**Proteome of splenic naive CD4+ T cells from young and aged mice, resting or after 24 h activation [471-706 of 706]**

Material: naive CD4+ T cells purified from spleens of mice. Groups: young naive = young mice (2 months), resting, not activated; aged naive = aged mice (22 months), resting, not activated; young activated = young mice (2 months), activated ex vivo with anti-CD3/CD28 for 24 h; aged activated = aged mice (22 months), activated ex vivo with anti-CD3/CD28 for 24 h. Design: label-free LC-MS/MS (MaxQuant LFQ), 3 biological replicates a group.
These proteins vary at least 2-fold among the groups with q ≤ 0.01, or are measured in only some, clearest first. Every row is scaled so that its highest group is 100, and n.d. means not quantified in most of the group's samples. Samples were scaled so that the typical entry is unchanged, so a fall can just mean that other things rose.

Isoc1 (Isochorismatase domain-containing protein 1): young naive = 100, aged naive = 79, young activated = 54, aged activated = 44; Eif2b3 (Eukaryotic translation initiation factor 2B, subunit 3 OS): young naive = 42, aged naive = 44, young activated = 100, aged activated = 95; Sqstm1 (Sequestosome-1): young naive = 48, aged naive = 37, young activated = 77, aged activated = 100; Ezr (Ezrin): young naive = 100, aged naive = 86, young activated = 50, aged activated = 61; Sri (Sorcin): young naive = 100, aged naive = 91, young activated = 44, aged activated = 58; Rpl14 (Large ribosomal subunit protein eL14): young naive = 53, aged naive = 49, young activated = 100, aged activated = 83; Eif1 (Eukaryotic translation initiation factor 1): young naive = 48, aged naive = 48, young activated = 100, aged activated = 89; Plec (Plectin): young naive = 94, aged naive = 100, young activated = 46, aged activated = 69; Acly (ATP-citrate synthase): young naive = 49, aged naive = 55, young activated = 100, aged activated = 88; Cbx3 (Chromobox protein homolog 3): young naive = 100, aged naive = 80, young activated = 46, aged activated = 51; Crlf3 (Cytokine receptor-like factor 3): young naive = 100, aged naive = 63, young activated = 48, aged activated = 47; Gatd3 (Glutamine amidotransferase-like class 1 domain-containing protein 3, mitochondrial): young naive = 100, aged naive = 91, young activated = 47, aged activated = 53; Me2 (NAD-dependent malic enzyme, mitochondrial): young naive = 100, aged naive = 68, young activated = 50, aged activated = 44; Trap1 (Heat shock protein 75 kDa, mitochondrial): young naive = 48, aged naive = 55, young activated = 100, aged activated = 95; Marcks (Myristoylated alanine-rich C-kinase substrate): young naive = 44, aged naive = 59, young activated = 100, aged activated = 98; Atp1b1 (Sodium/potassium-transporting ATPase subunit beta-1): young naive = 100, aged naive = 40, young activated = 60, aged activated = 37; Sh3bp1 (SH3 domain-binding protein 1): young naive = 100, aged naive = 75, young activated = 50, aged activated = 47; Sh3kbp1 (SH3 domain-containing kinase-binding protein 1): young naive = 100, aged naive = 73, young activated = 55, aged activated = 47; Dgka (Diacylglycerol kinase alpha): young naive = 100, aged naive = 86, young activated = 54, aged activated = 45; Rps12 (Small ribosomal subunit protein eS12): young naive = 51, aged naive = 48, young activated = 100, aged activated = 92; Eif2b2 (Translation initiation factor eIF2B subunit beta): young naive = 32, aged naive = 30, young activated = 100, aged activated = 83; Gusb (Beta-glucuronidase): young naive = 43, aged naive = 94, young activated = 100, aged activated = 80; Smarcc2 (SWI/SNF complex subunit SMARCC2): young naive = 100, aged naive = 87, young activated = 49, aged activated = 54; Cct5 (T-complex protein 1 subunit epsilon): young naive = 55, aged naive = 49, young activated = 100, aged activated = 93; Casp6 (Caspase-6): young naive = 100, aged naive = 81, young activated = 43, aged activated = 60; Rpl29 (Large ribosomal subunit protein eL29): young naive = 52, aged naive = 49, young activated = 100, aged activated = 91; B2m (Beta-2-microglobulin): young naive = 99, aged naive = 100, young activated = 37, aged activated = 84; Spag7 (Sperm-associated antigen 7): young naive = 36, aged naive = 73, young activated = 100, aged activated = 94; Coro1b (Coronin-1B): young naive = 81, aged naive = 100, young activated = 42, aged activated = 52.
Hk2 (Hexokinase-2): young naive = 37, aged naive = 30, young activated = 100, aged activated = 94; Grap2 (GRB2-related adaptor protein 2): young naive = 100, aged naive = 77, young activated = 49, aged activated = 48; Stk38 (Serine/threonine-protein kinase 38): young naive = 100, aged naive = 65, young activated = 48, aged activated = 46; Ppp3cb (Serine/threonine-protein phosphatase 2B catalytic subunit beta isoform): young naive = 99, aged naive = 100, young activated = 47, aged activated = 57; Tomm40 (Mitochondrial import receptor subunit TOM40 homolog): young naive = 48, aged naive = 51, young activated = 99, aged activated = 100; Cycs (Cytochrome c, somatic): young naive = 87, aged naive = 100, young activated = 49, aged activated = 48; Hspa14 (Heat shock 70 kDa protein 14): young naive = 48, aged naive = 56, young activated = 100, aged activated = 84; Prkcq (Protein kinase C theta type): young naive = 100, aged naive = 72, young activated = 51, aged activated = 45; Ctsz (Cathepsin Z): young naive = 40, aged naive = 100, young activated = 35, aged activated = 64; Usp15 (Ubiquitin carboxyl-terminal hydrolase 15): young naive = 29, aged naive = 57, young activated = 100, aged activated = 89; Rac2 (Ras-related C3 botulinum toxin substrate 2): young naive = 100, aged naive = 91, young activated = 46, aged activated = 49; Capns1 (Calpain small subunit 1): young naive = 94, aged naive = 100, young activated = 49, aged activated = 68; Fkbp5 (Peptidyl-prolyl cis-trans isomerase FKBP5): young naive = 71, aged naive = 100, young activated = 48, aged activated = 65; Paics (Bifunctional phosphoribosylaminoimidazole carboxylase/phosphoribosylaminoimidazole succinocarboxamide synthetase): young naive = 44, aged naive = 45, young activated = 100, aged activated = 77; Hnrnpdl (Heterogeneous nuclear ribonucleoprotein D-like): young naive = 46, aged naive = 51, young activated = 100, aged activated = 78; H2ac21 (Histone H2A type 2-B): young naive = 100, aged naive = 78, young activated = 28, aged activated = 40; Thy1 (Thy-1 membrane glycoprotein): young naive = 100, aged naive = 74, young activated = 42, aged activated = 46; Mad2l1 (Mitotic spindle assembly checkpoint protein MAD2A): young naive = 30, aged naive = 58, young activated = 100, aged activated = 69; Stk10 (Serine/threonine-protein kinase 10): young naive = 100, aged naive = 75, young activated = 47, aged activated = 49; Rps16 (Small ribosomal subunit protein uS9): young naive = 52, aged naive = 49, young activated = 100, aged activated = 82; Mrps34 (Small ribosomal subunit protein mS34): young naive = 45, aged naive = 58, young activated = 100, aged activated = 78; Gnai2 (Guanine nucleotide-binding protein G(i) subunit alpha-2): young naive = 100, aged naive = 96, young activated = 50, aged activated = 71; H2-K1 (H-2 class I histocompatibility antigen, K-B alpha chain): young naive = 52, aged naive = 80, young activated = 40, aged activated = 100; Ddx52 (Probable ATP-dependent RNA helicase DDX52): young naive = 63, aged naive = 38, young activated = 92, aged activated = 100; Mif (Macrophage migration inhibitory factor): young naive = 42, aged naive = 43, young activated = 100, aged activated = 81; Swap70 (Switch-associated protein 70): young naive = 100, aged naive = 98, young activated = 34, aged activated = 87; Naxe (NAD(P)H-hydrate epimerase): young naive = 89, aged naive = 100, young activated = 44, aged activated = 49; Rpl28 (Large ribosomal subunit protein eL28): young naive = 56, aged naive = 49, young activated = 100, aged activated = 93; Stk4 (Serine/threonine-protein kinase 4): young naive = 100, aged naive = 83, young activated = 45, aged activated = 49.
Bms1 (Bms1-type G domain-containing protein OS): young naive = 39, aged naive = 24, young activated = 100, aged activated = 69; Skap1 (Src kinase-associated phosphoprotein 1): young naive = 100, aged naive = 87, young activated = 40, aged activated = 48; Ranbp1 (Ran-specific GTPase-activating protein): young naive = 50, aged naive = 63, young activated = 100, aged activated = 97; Hist2h2aa1 (Histone H2A type 2-A): young naive = 97, aged naive = 100, young activated = 45, aged activated = 51; Akr1b1 (Aldo-keto reductase family 1 member B1): young naive = 100, aged naive = 91, young activated = 54, aged activated = 49; Gmps (GMP synthase [glutamine-hydrolyzing]): young naive = 49, aged naive = 53, young activated = 100, aged activated = 87; Stoml2 (Stomatin-like protein 2, mitochondrial): young naive = 40, aged naive = 61, young activated = 72, aged activated = 100; Themis (Protein THEMIS): young naive = 100, aged naive = 84, young activated = 36, aged activated = 39; Rplp1 (Large ribosomal subunit protein P1): young naive = 43, aged naive = 37, young activated = 100, aged activated = 73; Prdx6 (Peroxiredoxin-6): young naive = 100, aged naive = 75, young activated = 65, aged activated = 49; Ppp2r5a (Serine/threonine-protein phosphatase 2A 56 kDa regulatory subunit alpha isoform): young naive = 100, aged naive = 73, young activated = 53, aged activated = 44; Ppt1 (Palmitoyl-protein thioesterase 1): young naive = 41, aged naive = 100, young activated = 33, aged activated = 37; Rpl35 (Large ribosomal subunit protein uL29): young naive = 39, aged naive = 46, young activated = 100, aged activated = 72; Hsdl1 (Inactive hydroxysteroid dehydrogenase-like protein 1): young naive = 100, aged naive = 75, young activated = 50, aged activated = 42; Ptms (Parathymosin): young naive = 67, aged naive = 100, young activated = 34, aged activated = 57; Bpnt1 (3'(2'),5'-bisphosphate nucleotidase 1): young naive = 100, aged naive = 81, young activated = 60, aged activated = 38; Cyb5r3 (NADH-cytochrome b5 reductase 3): young naive = 60, aged naive = 100, young activated = 40, aged activated = 65; Psmb6 (Proteasome subunit beta type-6): young naive = 35, aged naive = 31, young activated = 100, aged activated = 95; Rprd1b (Regulation of nuclear pre-mRNA domain-containing protein 1B): young naive = 100, aged naive = 75, young activated = 55, aged activated = 49; Sec61g (Protein transport protein Sec61 subunit gamma): young naive = 30, aged naive = 67, young activated = 83, aged activated = 100; Dffb (DNA fragmentation factor subunit beta): young naive = 100, aged naive = 61, young activated = 47, aged activated = 38; Strap (Serine-threonine kinase receptor-associated protein): young naive = 48, aged naive = 54, young activated = 100, aged activated = 87; Cpt2 (Carnitine O-palmitoyltransferase 2, mitochondrial): young naive = 69, aged naive = 100, young activated = 35, aged activated = 63; Cd44 (CD44 antigen): young naive = 41, aged naive = 99, young activated = 55, aged activated = 100; Ciapin1 (Anamorsin): young naive = 31, aged naive = 25, young activated = 79, aged activated = 100; Sfxn3 (Sideroflexin-3): young naive = 90, aged naive = 100, young activated = 50, aged activated = 58; Grk6 (G protein-coupled receptor kinase 6): young naive = 100, aged naive = 80, young activated = 43, aged activated = 49; Ubqln2 (Ubiquilin-2): young naive = 100, aged naive = 25, young activated = 71, aged activated = 69; Ldhb (L-lactate dehydrogenase B chain): young naive = 100, aged naive = 85, young activated = 49, aged activated = 54.
Sh3bgrl3 (SH3 domain-binding glutamic acid-rich-like protein 3): young naive = 100, aged naive = 88, young activated = 42, aged activated = 48; Eif2b5 (Translation initiation factor eIF2B subunit epsilon): young naive = 44, aged naive = 52, young activated = 100, aged activated = 92; Pum3 (Pumilio homolog 3): young naive = 44, aged naive = 43, young activated = 100, aged activated = 80; Nol7 (U3 small nucleolar RNA-associated protein NOL7): young naive = 48, aged naive = 46, young activated = 100, aged activated = 61; Acsf2 (Medium-chain acyl-CoA ligase ACSF2, mitochondrial): young naive = 100, aged naive = 87, young activated = 37, aged activated = 58; Man2a1 (Alpha-mannosidase 2): young naive = 45, aged naive = 100, young activated = 37, aged activated = 63; Pik3r4 (Phosphoinositide 3-kinase regulatory subunit 4): young naive = 82, aged naive = 100, young activated = 40, aged activated = 49; Rplp2 (Large ribosomal subunit protein P2): young naive = 47, aged naive = 49, young activated = 100, aged activated = 74; Nit2 (Omega-amidase NIT2): young naive = 100, aged naive = 83, young activated = 52, aged activated = 43; Ubap2l (Ubiquitin-associated protein 2-like): young naive = 50, aged naive = 47, young activated = 100, aged activated = 91; Eif2b4 (Translation initiation factor eIF2B subunit delta): young naive = 33, aged naive = 41, young activated = 100, aged activated = 75; Def6 (Differentially expressed in FDCP 6): young naive = 100, aged naive = 80, young activated = 46, aged activated = 56; Fth1 (Ferritin heavy chain): young naive = 47, aged naive = 100, young activated = 41, aged activated = 58; Cmpk1 (UMP-CMP kinase): young naive = 92, aged naive = 100, young activated = 49, aged activated = 57; Chchd2 (Coiled-coil-helix-coiled-coil-helix domain-containing protein 2): young naive = 48, aged naive = 54, young activated = 88, aged activated = 100; Rfc5 (Replication factor C subunit 5): young naive = 30, aged naive = 41, young activated = 80, aged activated = 100; Tfam (Transcription factor A, mitochondrial): young naive = 100, aged naive = 96, young activated = 47, aged activated = 53; Rpl36a-ps1 (Ribosomal protein L36A, pseudogene 1 OS): young naive = 60, aged naive = 48, young activated = 100, aged activated = 88; Eml2 (Echinoderm microtubule-associated protein-like 2): young naive = 63, aged naive = 100, young activated = 43, aged activated = 76; Ebna1bp2 (Probable rRNA-processing protein EBP2): young naive = 62, aged naive = 49, young activated = 100, aged activated = 87; As3mt (Arsenite methyltransferase): young naive = 49, aged naive = 100, young activated = 32, aged activated = 46; Limd2 (LIM domain-containing protein 2): young naive = 100, aged naive = 66, young activated = 56, aged activated = 43; Dcp1a (mRNA-decapping enzyme 1A): young naive = 38, aged naive = 34, young activated = 98, aged activated = 100; Bin1 (Myc box-dependent-interacting protein 1): young naive = 100, aged naive = 79, young activated = 50, aged activated = 53; Cnbp (CCHC-type zinc finger nucleic acid binding protein): young naive = 46, aged naive = 47, young activated = 100, aged activated = 74; Mbd3 (Methyl-CpG-binding domain protein 3): young naive = 34, aged naive = 36, young activated = 100, aged activated = 93; Foxp1 (Forkhead box protein P1): young naive = 66, aged naive = 42, young activated = 100, aged activated = 65; Tsr1 (Pre-rRNA-processing protein TSR1 homolog): young naive = 57, aged naive = 49, young activated = 100, aged activated = 76; Bcl11b (B-cell lymphoma/leukemia 11B): young naive = 100, aged naive = 81, young activated = 49, aged activated = 63.
Mrps7 (Small ribosomal subunit protein uS7m): young naive = 42, aged naive = 47, young activated = 100, aged activated = 97; Zpr1 (Zinc finger protein ZPR1): young naive = 42, aged naive = 31, young activated = 100, aged activated = 64; Ddx10 (Probable ATP-dependent RNA helicase DDX10): young naive = 44, aged naive = 45, young activated = 100, aged activated = 83; Zyx (Zyxin): young naive = 64, aged naive = 100, young activated = 46, aged activated = 59; Grpel1 (GrpE protein homolog 1, mitochondrial): young naive = 48, aged naive = 58, young activated = 100, aged activated = 91; Tmem43 (Transmembrane protein 43): young naive = 99, aged naive = 100, young activated = 44, aged activated = 54; Exosc3 (Exosome complex component RRP40): young naive = 36, aged naive = 44, young activated = 100, aged activated = 75; Tubb5 (Tubulin beta-5 chain): young naive = 44, aged naive = 51, young activated = 100, aged activated = 75; Rpl5 (Large ribosomal subunit protein uL18): young naive = 54, aged naive = 48, young activated = 100, aged activated = 96; Apbb1ip (Amyloid beta A4 precursor protein-binding family B member 1-interacting protein): young naive = 100, aged naive = 76, young activated = 50, aged activated = 49; Hsd17b11 (Estradiol 17-beta-dehydrogenase 11): young naive = 87, aged naive = 100, young activated = 39, aged activated = 58; Rps20 (Small ribosomal subunit protein uS10): young naive = 44, aged naive = 42, young activated = 100, aged activated = 79; Reep5 (Receptor expression-enhancing protein 5): young naive = 48, aged naive = 100, young activated = 61, aged activated = 85; Stmn1 (Stathmin): young naive = 42, aged naive = 100, young activated = 83, aged activated = 68; Sec24b (Sec24-related gene family, member B (S. cerevisiae) OS): young naive = 36, aged naive = 48, young activated = 87, aged activated = 100; Nt5c2 (Cytosolic purine 5'-nucleotidase): young naive = 41, aged naive = 74, young activated = 95, aged activated = 100; Sec61b (Protein transport protein Sec61 subunit beta): young naive = 37, aged naive = 78, young activated = 60, aged activated = 100; Cstb (Cystatin-B): young naive = 93, aged naive = 100, young activated = 51, aged activated = 47; Bola2 (BolA-like protein 2): young naive = 46, aged naive = 45, young activated = 100, aged activated = 76; Prdx2 (Peroxiredoxin-2): young naive = 67, aged naive = 100, young activated = 50, aged activated = 48; H2az2 (Histone H2A.V): young naive = 84, aged naive = 100, young activated = 41, aged activated = 65; Tbcb (Tubulin-folding cofactor B): young naive = 40, aged naive = 53, young activated = 57, aged activated = 100; Ctsc (Dipeptidyl peptidase 1): young naive = 60, aged naive = 100, young activated = 48, aged activated = 48; Usp47 (Ubiquitin carboxyl-terminal hydrolase 47): young naive = 32, aged naive = 53, young activated = 51, aged activated = 100; Rgs10 (Regulator of G-protein signaling 10): young naive = 100, aged naive = 62, young activated = 55, aged activated = 48; Dnajc2 (DnaJ homolog subfamily C member 2): young naive = 54, aged naive = 44, young activated = 90, aged activated = 100; Arl3 (ADP-ribosylation factor-like protein 3): young naive = 35, aged naive = 61, young activated = 79, aged activated = 100; Manf (Mesencephalic astrocyte-derived neurotrophic factor): young naive = 46, aged naive = 100, young activated = 62, aged activated = 100; Acap1 (Arf-GAP with coiled-coil, ANK repeat and PH domain-containing protein 1): young naive = 100, aged naive = 86, young activated = 48, aged activated = 60.
Arhgef2 (Rho guanine nucleotide exchange factor 2): young naive = 45, aged naive = 55, young activated = 100, aged activated = 90; Atad1 (Outer mitochondrial transmembrane helix translocase): young naive = 40, aged naive = 41, young activated = 97, aged activated = 100; Surf2 (Surfeit locus protein 2): young naive = 49, aged naive = 43, young activated = 100, aged activated = 68; Spcs2 (Signal peptidase complex subunit 2): young naive = 79, aged naive = 100, young activated = 49, aged activated = 80; Irf2bpl (Probable E3 ubiquitin-protein ligase IRF2BPL): young naive = 99, aged naive = 100, young activated = 54, aged activated = 46; Brix1 (Ribosome biogenesis protein BRX1 homolog): young naive = 49, aged naive = 43, young activated = 100, aged activated = 77; Pin1 (Peptidyl-prolyl cis-trans isomerase NIMA-interacting 1): young naive = 37, aged naive = 38, young activated = 69, aged activated = 100; Pacs1 (Phosphofurin acidic cluster sorting protein 1): young naive = 100, aged naive = 81, young activated = 53, aged activated = 50; Mob4 (MOB-like protein phocein): young naive = 100, aged naive = 86, young activated = 45, aged activated = 53; Hdhd5 (Haloacid dehalogenase-like hydrolase domain-containing 5): young naive = 100, aged naive = 78, young activated = 50, aged activated = 45; Pml (Protein PML): young naive = 96, aged naive = 100, young activated = 48, aged activated = 81; Polr1b (DNA-directed RNA polymerase I subunit RPA2): young naive = 36, aged naive = 30, young activated = 100, aged activated = 86; Mcmbp (Mini-chromosome maintenance complex-binding protein): young naive = 32, aged naive = 40, young activated = 100, aged activated = 77; Mrps2 (Small ribosomal subunit protein uS2m): young naive = 49, aged naive = 44, young activated = 100, aged activated = 90; Ppa2 (Inorganic pyrophosphatase 2, mitochondrial): young naive = 100, aged naive = 78, young activated = 46, aged activated = 53; Cul4b (Cullin-4B): young naive = 50, aged naive = 39, young activated = 100, aged activated = 53; Slirp (SRA stem-loop-interacting RNA-binding protein, mitochondrial): young naive = 48, aged naive = 55, young activated = 100, aged activated = 84; Ivd (Isovaleryl-CoA dehydrogenase, mitochondrial): young naive = 100, aged naive = 88, young activated = 50, aged activated = 55; Atp2a2 (Sarcoplasmic/endoplasmic reticulum calcium ATPase 2): young naive = 47, aged naive = 67, young activated = 93, aged activated = 100; Hypk (Huntingtin-interacting protein K): young naive = 56, aged naive = 40, young activated = 100, aged activated = 87; Cwc27 (Spliceosome-associated protein CWC27 homolog): young naive = 67, aged naive = 46, young activated = 89, aged activated = 100; Camk4 (Calcium/calmodulin-dependent protein kinase type IV): young naive = 100, aged naive = 68, young activated = 48, aged activated = 41; Cd3d (T-cell surface glycoprotein CD3 delta chain): young naive = 100, aged naive = 75, young activated = 38, aged activated = 41; Mapre2 (Microtubule-associated protein RP/EB family member 2): young naive = 35, aged naive = 59, young activated = 69, aged activated = 100; Rassf5 (Ras association domain-containing protein 5): young naive = 96, aged naive = 100, young activated = 62, aged activated = 39; Zbtb8os (Protein archease): young naive = 46, aged naive = 50, young activated = 100, aged activated = 99; Mydgf (Myeloid-derived growth factor): young naive = 44, aged naive = 83, young activated = 100, aged activated = 92; Pgrmc1 (Membrane-associated progesterone receptor component 1): young naive = 60, aged naive = 100, young activated = 48, aged activated = 71; Psmd4 (26S proteasome non-ATPase regulatory subunit 4): young naive = 33, aged naive = 52, young activated = 100, aged activated = 100.
Wdr46 (WD repeat-containing protein 46): young naive = 63, aged naive = 49, young activated = 100, aged activated = 79; Mycbp (c-Myc-binding protein): young naive = 44, aged naive = 38, young activated = 100, aged activated = 44; Gpd1l (Glycerol-3-phosphate dehydrogenase 1-like protein): young naive = 100, aged naive = 81, young activated = 42, aged activated = 53; Hibch (3-hydroxyisobutyryl-CoA hydrolase, mitochondrial): young naive = 100, aged naive = 87, young activated = 55, aged activated = 47; Stim1 (Stromal interaction molecule 1): young naive = 100, aged naive = 86, young activated = 49, aged activated = 55; Hmgb3 (High mobility group protein B3): young naive = 68, aged naive = 100, young activated = 52, aged activated = 47; Acot13 (Acyl-coenzyme A thioesterase 13): young naive = 100, aged naive = 100, young activated = 51, aged activated = 46; Rrp7a (Ribosomal RNA-processing protein 7 homolog A): young naive = 42, aged naive = 47, young activated = 100, aged activated = 64; Akr1b10 (Aldo-keto reductase family 1, member B10 (aldose reductase) OS): young naive = 79, aged naive = 100, young activated = 64, aged activated = 36; Etfdh (Electron transfer flavoprotein-ubiquinone oxidoreductase, mitochondrial): young naive = 92, aged naive = 100, young activated = 47, aged activated = 75; Hint2 (Adenosine 5'-monophosphoramidase HINT2): young naive = 85, aged naive = 100, young activated = 52, aged activated = 48; Bzw2 (eIF5-mimic protein 1): young naive = 58, aged naive = 49, young activated = 100, aged activated = 69; Ngdn (Neuroguidin): young naive = 50, aged naive = 52, young activated = 100, aged activated = 91; Efl1 (Elongation factor-like GTPase 1): young naive = 59, aged naive = 48, young activated = 100, aged activated = 93; H1-3 (Histone H1.3): young naive = 64, aged naive = 100, young activated = 37, aged activated = 46; Slc44a2 (Choline transporter-like protein 2): young naive = 100, aged naive = 87, young activated = 65, aged activated = 47; Psmb7 (Proteasome subunit beta type-7): young naive = 48, aged naive = 46, young activated = 100, aged activated = 83; Hpcal1 (Hippocalcin-like protein 1): young naive = 88, aged naive = 100, young activated = 47, aged activated = 56; Galm (Galactose mutarotase): young naive = 67, aged naive = 100, young activated = 40, aged activated = 51; Abracl (Costars family protein ABRACL): young naive = 100, aged naive = 52, young activated = 49, aged activated = 42; Rpl35a (Large ribosomal subunit protein eL33): young naive = 51, aged naive = 50, young activated = 100, aged activated = 86; Pak1ip1 (p21-activated protein kinase-interacting protein 1): young naive = 55, aged naive = 48, young activated = 100, aged activated = 84; Ago1 (Protein argonaute-1): young naive = 100, aged naive = 71, young activated = 41, aged activated = 50; Txn2 (Thioredoxin, mitochondrial): young naive = 56, aged naive = 47, young activated = 100, aged activated = 86; Chd1l (Chromodomain-helicase-DNA-binding protein 1-like): young naive = 56, aged naive = 47, young activated = 100, aged activated = 75; Ranbp9 (Ran-binding protein 9): young naive = 46, aged naive = 50, young activated = 100, aged activated = 93; Nudt16l1 (Tudor-interacting repair regulator protein): young naive = 100, aged naive = 93, young activated = 78, aged activated = 46; Mettl16 (RNA N(6)-adenosine-methyltransferase METTL16): young naive = 46, aged naive = 63, young activated = 100, aged activated = 96; Hspa1l (Heat shock 70 kDa protein 1-like): young naive = 100, aged naive = 48, young activated = 53, aged activated = 53.
Sar1a (Small COPII coat GTPase SAR1A): young naive = 37, aged naive = 60, young activated = 100, aged activated = 83; Adprs (ADP-ribosylhydrolase ARH3): young naive = 100, aged naive = 93, young activated = 67, aged activated = 49; Cnpy2 (Protein canopy homolog 2): young naive = 46, aged naive = 100, young activated = 52, aged activated = 86; Supt6h (Transcription elongation factor SPT6): young naive = 71, aged naive = 43, young activated = 100, aged activated = 84; Psmb8 (Proteasome subunit beta type-8): young naive = 100, aged naive = 93, young activated = 50, aged activated = 79; Pih1d1 (PIH1 domain-containing protein 1): young naive = 62, aged naive = 45, young activated = 100, aged activated = 97; Erp29 (Endoplasmic reticulum resident protein 29): young naive = 49, aged naive = 100, young activated = 82, aged activated = 94; Tlk1 (Serine/threonine-protein kinase tousled-like 1): young naive = 81, aged naive = 100, young activated = 42, aged activated = 52; Preb (Guanine nucleotide-exchange factor SEC12): young naive = 61, aged naive = 100, young activated = 45, aged activated = 58; Spcs3 (Signal peptidase complex subunit 3): young naive = 76, aged naive = 100, young activated = 48, aged activated = 58; Uap1l1 (UDP-N-acetylhexosamine pyrophosphorylase-like protein 1): young naive = 50, aged naive = 100, young activated = 50, aged activated = 60; Ebp (3-beta-hydroxysteroid-Delta(8),Delta(7)-isomerase): young naive = 88, aged naive = 100, young activated = 49, aged activated = 66; Usp10 (Ubiquitin carboxyl-terminal hydrolase 10): young naive = 47, aged naive = 52, young activated = 100, aged activated = 93; Tmem214 (Transmembrane protein 214): young naive = 49, aged naive = 79, young activated = 77, aged activated = 100; Rab27a (Ras-related protein Rab-27A): young naive = 65, aged naive = 100, young activated = 49, aged activated = 62; Phpt1 (14 kDa phosphohistidine phosphatase): young naive = 100, aged naive = 74, young activated = 66, aged activated = 50; Cox6b1 (Cytochrome c oxidase subunit 6B1): young naive = 100, aged naive = 97, young activated = 45, aged activated = 48; Decr1 (2,4-dienoyl-CoA reductase [(3E)-enoyl-CoA-producing], mitochondrial): young naive = 48, aged naive = 100, young activated = 47, aged activated = 68; C1qbp (Complement component 1 Q subcomponent-binding protein, mitochondrial): young naive = 71, aged naive = 44, young activated = 99, aged activated = 100; Pstpip1 (Proline-serine-threonine phosphatase-interacting protein 1): young naive = 86, aged naive = 100, young activated = 48, aged activated = 66; Prorsd1 (Prolyl-tRNA synthetase associated domain-containing protein 1): young naive = 100, aged naive = 80, young activated = 47, aged activated = 61; Asl (Argininosuccinate lyase): young naive = 100, aged naive = 98, young activated = 46, aged activated = 54; Tnfaip8 (Tumor necrosis factor alpha-induced protein 8): young naive = 100, aged naive = 45, young activated = 72, aged activated = 87; Pcif1 (mRNA (2'-O-methyladenosine-N(6)-)-methyltransferase): young naive = 100, aged naive = 77, young activated = 52, aged activated = 50; Ccdc124 (Coiled-coil domain-containing protein 124): young naive = 48, aged naive = 48, young activated = 100, aged activated = 80; Rps29 (Small ribosomal subunit protein uS14): young naive = 48, aged naive = 51, young activated = 100, aged activated = 85; Pkn1 (Serine/threonine-protein kinase N1): young naive = 100, aged naive = 77, young activated = 49, aged activated = 60; Plekha2 (Pleckstrin homology domain-containing family A member 2): young naive = 76, aged naive = 100, young activated = 46, aged activated = 75; Nme3 (Nucleoside diphosphate kinase 3): young naive = 76, aged naive = 100, young activated = 47, aged activated = 52.
Sh3glb1 (Endophilin-B1): young naive = 50, aged naive = 74, young activated = 63, aged activated = 100; Nudt16 (U8 snoRNA-decapping enzyme): young naive = 100, aged naive = 80, young activated = 49, aged activated = 60; Vcl (Vinculin): young naive = 67, aged naive = 100, young activated = 47, aged activated = 50; Ecpas (Proteasome adapter and scaffold protein ECM29): young naive = 47, aged naive = 61, young activated = 100, aged activated = 97.